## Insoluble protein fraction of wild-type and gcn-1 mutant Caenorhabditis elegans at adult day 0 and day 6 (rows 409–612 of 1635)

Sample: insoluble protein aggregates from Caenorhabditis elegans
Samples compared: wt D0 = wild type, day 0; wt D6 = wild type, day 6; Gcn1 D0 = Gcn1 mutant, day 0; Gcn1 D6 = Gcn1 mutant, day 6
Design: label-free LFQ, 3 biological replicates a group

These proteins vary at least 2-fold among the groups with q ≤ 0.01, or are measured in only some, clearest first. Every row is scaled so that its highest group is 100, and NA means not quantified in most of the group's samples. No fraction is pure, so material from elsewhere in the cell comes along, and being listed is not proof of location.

Gene name	Accession	Protein	wt D0	wt D6	Gcn1 D0	Gcn1 D6
timm-23	Q9XVQ2	Mitochondrial import inner membrane translocase subunit TIM23	100	35	95	28
hrg-10	Q9U1Q8	DUF833-domain-containing protein	100	37	56	23
pes-9	O18000	Peptidase M20 dimerisation domain-containing protein	100	30	62	49
ntl-4	W6RRU8	CCR4-NOT transcription complex subunit 4	NA	76	20	100
rnp-6	Q9N3S4	Poly(U)-binding-splicing factor rnp-6	26	100	38	74
hmg-11	G5EEL9	HMG	21	100	54	55
sph-1	O44511	MARVEL domain-containing protein	37	84	24	100
frm-2	Q9GP93	Moesin/ezrin/radixin homolog 1	18	89	45	100
col-122	Q22183	Nematode cuticle collagen N-terminal domain-containing protein	18	96	35	100
unc-33	Q01630	Protein unc-33	27	46	27	100
vgln-1	Q17832	K Homology domain-containing protein	100	37	96	38
panl-2	P53015	PolyA-specific ribonuclease subunit panl-2	35	100	30	97
alg-2	Q86B39	Protein argonaute	41	100	34	91
CELE_F54E2.1	Q9TXK1	CUB_2 domain-containing protein	NA	100	10	67
fau-1	Q18231	Ubiquitin-like domain-containing protein	100	22	75	20
srr-4	O44618	Serpentine Receptor, class R	20	100	27	64
ZK1236.5	P34621	Uncharacterized protein ZK1236.5	100	32	53	20
ugt-28	P91038	glucuronosyltransferase	23	100	35	88
rps-28	Q95Y04	Small ribosomal subunit protein eS28	69	40	100	28
C32D5.8	Q09489	protein-disulfide reductase	54	100	32	97
pycr-4	Q20848	Putative pyrroline-5-carboxylate reductase 4	100	26	51	27
let-858	Q17336	Pre-mRNA-splicing factor CWC22 homolog	33	100	54	64
C24H12.4	O17157	RNA helicase	85	38	100	38
pkc-3	Q19266	Protein kinase C-like 3	14	100	38	68
rsr-2	Q9U213	SRRM2 protein homolog rsr-2	26	100	53	46
kola-5	A0A0K3ARI2	EGF-like domain-containing protein	24	100	19	91
F35C8.5	Q20027	Cholesterol 25-hydroxylase-like protein	87	24	100	56
CELE_D1005.2	Q18910	UTP--glucose-1-phosphate uridylyltransferase	21	100	22	49
F37C4.5	O44400	Protein F37C4.5	37	97	35	100
cyp-37a1	Q9XVA6	CYtochrome P450 family	99	27	100	41
mppa-1	Q95XN2	Mitochondrial-processing peptidase subunit alpha	73	31	100	37
nog-1	O44411	Nucleolar GTP-binding protein 1	69	42	100	35
F54D1.6	Q20762	Uncharacterized protein F54D1.6	31	100	43	99
mrps-33	Q19685	Small ribosomal subunit protein mS33	66	30	100	28
snu-13	Q21568	Small nuclear ribonucleoprotein associated homolog 13	46	25	100	28
paic-1	Q10457	Probable multifunctional protein ADE2	100	32	80	60
ech-1.1	O17612	Trifunctional enzyme subunit alpha, mitochondrial	32	100	24	30
gly-8	O45293	Probable N-acetylgalactosaminyltransferase 8	100	26	70	54
CELE_F20B10.3	Q19618	CC domain-containing protein	27	31	62	100
C16C10.4	Q09250	Probable histone deacetylase complex subunit SAP18	26	100	40	72
CELE_F13D12.5	Q19393	Transmembrane protein	72	43	100	23
exc-15	Q22352	NADP-dependent oxidoreductase domain-containing protein	100	34	65	52
cri-3	Q21018	Conserved regulator of innate immunity protein 3	100	31	58	27
clec-1	Q22966	C-type lectin domain-containing protein	27	97	37	100
his-48/his-41	Q27876	Probable histone H2B 4	29	83	46	100
aman-1	Q20829	Alpha-mannosidase	25	62	26	100
swsn-6	Q9N4N4	Actin-related protein 4	41	100	35	76
lin-53	P90916	Probable histone-binding protein lin-53	54	100	34	65
pyr-1	Q18990	Multifunctional protein pyr-1	94	46	100	41
CELE_T28C6.7	C6KRI9	Kinesin motor domain-containing protein	17	86	57	100
trpa-1	Q18297	Transient receptor potential cation channel subfamily A member 1 homolog	25	98	49	100
prp-40	P34600	WW domain-containing protein ZK1098.1	32	100	48	58
lgg-1	Q09490	Protein lgg-1	39	100	32	91
hacd-1	O44608	3-hydroxyacyl-CoA dehydrogenase	100	NA	72	18
crml-1	Q21301	CARMIL pleckstrin homology domain-containing protein	33	91	35	100
CELE_Y71F9AL.9	Q9N4I3	CUE domain-containing protein	53	25	100	25
lmp-1	Q11117	LAMP family protein lmp-1	42	100	29	83
ttr-24	Q9XXR4	TransThyretin-Related family domain	25	100	25	66
cts-1	P34575	Probable citrate synthase, mitochondrial	100	39	70	39
C41G11.1	Q3Y403	Calcineurin-like phosphoesterase domain-containing protein	NA	39	13	100
cgh-1	Q95YF3	ATP-dependent RNA helicase cgh-1	89	37	100	43
aco-1	Q23500	Cytoplasmic aconitate hydratase	100	46	90	42
rbm-25	G5EE97	RRM domain-containing protein	30	100	61	58
nurf-1	Q6BER5	Nucleosome-remodeling factor subunit NURF301-like	19	100	41	84
ifa-1	P90901	Intermediate filament protein ifa-1	33	100	45	79
fbxc-52	O61206	F-box C protein	32	100	39	81
grp-1	P34512	GTP exchange factor for ARFs 1	23	100	NA	97
mct-3	Q93896	Major facilitator superfamily (MFS) profile domain-containing protein	73	34	100	38
gln-3	Q2HQL4	Glutamine synthetase	100	37	92	39
sup-26	D5MCQ2	RRM domain-containing protein	30	100	NA	78
ipla-2	Q20500	Intracellular phospholipase A2	19	100	NA	49
rbg-1	Q93538	Rab3 GTPase-activating protein catalytic subunit	28	100	35	77
riok-3	P34649	Serine/threonine-protein kinase RIO3	35	99	33	100
nspg-10	Q19591	Secreted protein	31	100	66	75
dnj-23	Q22751	J domain-containing protein	26	100	48	46
F23B12.7	Q19753	Uncharacterized protein F23B12.7	62	44	100	33
atp-3	P91283	Oligomycin sensitivity conferral protein	84	46	100	33
icd-2	Q86S66	Nascent polypeptide-associated complex subunit alpha	70	32	100	37
idhg-2	Q95YD8	Isocitrate dehydrogenase	98	35	100	46
gst-5	Q09596	Probable glutathione S-transferase 5	100	23	62	64
Q20063	Q20063	Sulfhydryl oxidase	20	65	23	100
rpl-18	O45946	Large ribosomal subunit protein eL18	76	43	100	36
rsa-1	O02217	Serine/threonine-protein phosphatase 2A regulatory subunit rsa-1	41	100	28	65
CELE_F07A11.5	Q19133	Ribokinase	96	25	100	54
ppt-1	Q20390	Palmitoyl-protein thioesterase 1	25	71	NA	100
ahcy-1	P27604	Adenosylhomocysteinase	100	50	91	41
tgs-1	Q94013	Trimethylguanosine synthase	49	100	22	74
ZK632.12	P34657	Uncharacterized protein ZK632.12	NA	100	24	72
dhs-20	Q20012	Retinol dehydrogenase 7	67	28	100	28
fcp-1	Q95QG8	RNA polymerase II subunit A C-terminal domain phosphatase	45	97	31	100
CELE_F44E5.1	Q9XU97	ATP synthase subunit e, mitochondrial	100	36	66	28
tag-18	Q22508	Uncharacterized protein	32	100	56	71
col-124	Q9NAR3	Nematode cuticle collagen N-terminal domain-containing protein	27	100	30	48
CELE_E02D9.1	Q8MXD9	K Homology domain-containing protein	46	100	39	77
col-106	Q8MXT6	Nematode cuticle collagen N-terminal domain-containing protein	66	32	100	78
acs-5	Q9XWD1	Long-chain-fatty-acid--CoA ligase	100	36	96	50
btb-9	O16746	BTB domain-containing protein	NA	21	29	100
gfm-1	Q9XV52	Elongation factor G, mitochondrial	100	52	99	38
alh-5	O44555	Aldehyde dehydrogenase	88	42	100	32
let-413	O61967	Protein Scribble homolog let-413	35	100	42	88
rps-13	P51404	Small ribosomal subunit protein uS15	73	37	100	35
gcp-2.1	P91406	Glutamate carboxypeptidase 2 homolog	33	54	34	100
xnp-1	Q9U7E0	Transcriptional regulator ATRX homolog	36	100	67	78
adk-1	Q93934	Adenosine kinase	100	42	74	39
nol-58	O45012	Nop domain-containing protein	62	39	100	42
ent-2	Q93871	Equilibrative nucleoside transporter 3	33	100	38	91
aat-3	O17395	Large neutral amino acids transporter small subunit 1	NA	64	22	100
fask-1	Q17532	RAP domain-containing protein	62	33	100	40
mag-1	P49029	Protein mago nashi homolog	45	100	32	70
B0395.3	Q17499	Choline/carnitine acyltransferase domain-containing protein	100	37	75	53
ced-10	Q03206	Ras-related protein ced-10	35	76	27	100
mek-1	Q21307	Dual specificity mitogen-activated protein kinase kinase mek-1	36	100	34	90
CELE_ZK899.2	Q23660	Acyltransferase 3 domain-containing protein	22	68	NA	100
mrpl-17	Q9N3F3	Large ribosomal subunit protein bL17m	71	40	100	32
rps-27	Q9TXP0	Small ribosomal subunit protein eS27	91	40	100	41
ymel-1	P54813	ATP-dependent zinc metalloprotease YME1 homolog	80	27	100	NA
taap-1	Q21525	TAil-Anchored Protein	100	30	86	38
dhs-28	Q21481	SCP2 domain-containing protein	82	38	100	50
gpi-1	Q9U1Q2	Glucose-6-phosphate isomerase	100	37	71	53
lbp-7	O02323	Fatty acid-binding protein homolog 7	100	28	78	37
ipmk-1	O62519	Kinase	29	66	35	100
mcm-2	Q9XXI9	DNA helicase	51	100	38	59
ndk-1	Q93576	Nucleoside diphosphate kinase	100	42	82	41
iffb-1	G5EGT7	Eukaryotic translation initiation factor 5B	69	41	100	47
arl-8	G5EDC6	ADP-ribosylation factor-like protein 8B	62	76	30	100
CELE_T07E3.3	Q22312	DSBA-like thioredoxin domain-containing protein	81	NA	100	21
eif-1.a	Q9TXU7	Eukaryotic translation initiation factor 4C	32	86	66	100
H2KZ95	H2KZ95	Protein-tyrosine-phosphatase	28	100	39	61
tbh-1	Q9XTQ6	Tyramine beta-hydroxylase	42	87	35	100
dlat-2	O45279	2-oxoacid dehydrogenase acyltransferase catalytic domain-containing protein	86	49	100	35
C08E8.4	G5EFJ3	NADAR domain-containing protein	NA	38	NA	100
pcn-1	O02115	Proliferating cell nuclear antigen	62	100	36	95
daz-1	Q20870	DAZ protein 1	100	NA	51	16
skpo-3	Q95QH5	peroxidase	81	32	100	61
rsp-3	Q9NEW6	Probable splicing factor, arginine/serine-rich 3	31	100	37	41
cest-32	Q95YC4	Carboxylic ester hydrolase	38	100	32	94
bas-1	H2KYG4	Aromatic-L-amino-acid decarboxylase	100	24	89	41
mrpl-47	Q2L6V1	Large ribosomal subunit protein uL29m	60	26	100	32
tftc-3	Q95PV7	TPR_REGION domain-containing protein	26	100	52	64
prp-39	Q22961	Pre-mRNA-processing factor 39	25	100	34	62
enol-1	Q27527	Enolase	100	33	64	41
F08B12.4	Q19191	Uncharacterized protein F08B12.4	22	57	55	100
acox-1.1	O62140	Acyl-coenzyme A oxidase acox-1.1	88	38	100	44
CELE_Y73B6BL.27	Q9GUE9	CS domain-containing protein	NA	100	22	93
cpt-1	Q9U2F2	carnitine O-palmitoyltransferase	41	100	36	74
srdh-1	Q21080	L-serine deaminase	100	35	88	45
nep-1	Q18673	Neprilysin-1	NA	100	29	93
cyn-8	P52016	Peptidyl-prolyl cis-trans isomerase 8	29	100	35	53
arf-6	Q9U2S4	ADP-ribosylation factor 6	28	100	33	75
ncx-2	H2KYP4	Calx-beta domain-containing protein	100	36	80	34
mcm-4	Q95XQ8	DNA replication licensing factor mcm-4	45	100	37	64
haf-4	V6CLE7	ABC-type antigen peptide transporter	78	38	100	41
4D656	G5EBI0	Endoplasmic reticulum transmembrane protein	41	100	38	96
rad-54.l2	Q18241	Helicase ARIP4	28	100	32	75
ttr-6	O17345	Transthyretin-like family protein	17	100	NA	78
mpst-6	G5ECA0	thiosulfate sulfurtransferase	100	27	97	37
CELE_Y55F3BR.6	A0A1I6CMC9	SHSP domain-containing protein	33	100	47	87
alh-1	Q20780	Aldehyde dehydrogenase domain-containing protein	100	40	71	45
spp-24	O17070	Saposin B-type domain-containing protein	38	94	26	100
CELE_Y22D7AL.10	Q965Q1	10 kDa heat shock protein, mitochondrial	100	54	87	28
nol-10	Q19974	NUC153 domain-containing protein	69	27	100	25
ZC434.4	Q23314	Ribosomal RNA-processing protein 7 homolog	77	22	100	NA
ife-3	O61955	Eukaryotic translation initiation factor 4E-3	100	46	100	40
mrp-2	Q20943	ABC-type glutathione-S-conjugate transporter	39	98	33	100
CELE_Y47G6A.15	Q65XX4	DUF148 domain-containing protein	34	61	100	54
acs-19	Q65ZB8	Acetyl-coenzyme A synthetase	100	38	74	39
rbm-34	Q95QL3	RRM domain-containing protein	49	47	100	30
eef-1B.2	Q9U2H9	Probable elongation factor 1-beta/1-delta 2	100	37	72	39
let-418	G5EBZ4	Protein let-418	45	100	38	63
rpl-28	Q21930	Large ribosomal subunit protein eL28	61	34	100	30
asp-6	O01530	Aspartic protease 6	38	100	64	87
cgr-1	Q22824	CRAL-TRIO domain-containing protein	94	27	100	32
nono-1	B3GWA1	RRM domain-containing protein	36	77	39	100
gcst-1	Q22968	Aminomethyltransferase	91	41	100	60
rpa-1	Q19537	Probable replication factor A 73 kDa subunit	50	100	38	61
mrps-5	Q93425	Small ribosomal subunit protein uS5m	84	47	100	35
cct-1	P41988	T-complex protein 1 subunit alpha	100	49	89	40
rho-1	Q22038	Ras-like GTP-binding protein rhoA	50	88	39	100
CELE_T18D3.1	Q22540	WD repeat-containing protein 89	35	100	62	74
cps-6	Q95NM6	Endonuclease G, mitochondrial	68	40	100	37
CELE_F35E12.10	O02362	CUB-like domain-containing protein	36	100	30	54
hum-1	Q19901	Unconventional myosin-Ie	35	100	48	75
hcf-1	G5EC23	Host cell factor homolog hcf-1	38	100	38	84
asb-2	Q19126	ATP synthase F(0) complex subunit B2, mitochondrial	100	38	79	37
krr-1	O16311	KRR1 small subunit processome component	72	33	100	34
ifg-1	B5BM23	MIF4G domain-containing protein	100	38	87	39
txdc-12.1	Q9NA78	Thioredoxin domain-containing protein	97	44	100	38
bmk-1	G5EGL7	Kinesin-like protein	47	100	35	58
nsph-4.2	G5ECF8	Nematode Specific Peptide family	100	27	91	40
sor-3	Q11193	Sop-2-related protein 3	17	100	NA	63
ZK512.8	P34646	Uncharacterized protein ZK512.8	79	36	100	30
mmaa-1	Q22111	Methylmalonic aciduria type A homolog, mitochondrial	75	35	100	40
rpia-1	P41994	Probable-ribose 5-phosphate isomerase	100	35	67	35
pri-1	P34471	DNA primase small subunit	46	100	36	55
rpl-35	P34662	Large ribosomal subunit protein uL29	89	43	100	36
sucg-1	P53589	Succinate--CoA ligase [GDP-forming] subunit beta, mitochondrial	100	35	60	49
mrpl-1	Q7KPW7	39S ribosomal protein L1, mitochondrial	75	37	100	37
nnt-1	Q18031	NAD(P) transhydrogenase, mitochondrial	33	100	51	84
srp-6	G5EFH4	Serine or cysteine protease inhibitor	36	68	37	100
CELE_T05E12.3	Q9XUR6	BTB domain-containing protein	NA	100	NA	33
metr-1	Q09582	Probable methionine synthase	85	55	100	34
pgp-1	P34712	Multidrug resistance protein pgp-1	30	100	33	19
CELE_R04F11.5	Q8WQD7	Mitochondrial import inner membrane translocase subunit Tim29	100	37	86	32
mrps-10	Q9XWV5	Small ribosomal subunit protein uS10m	63	32	100	38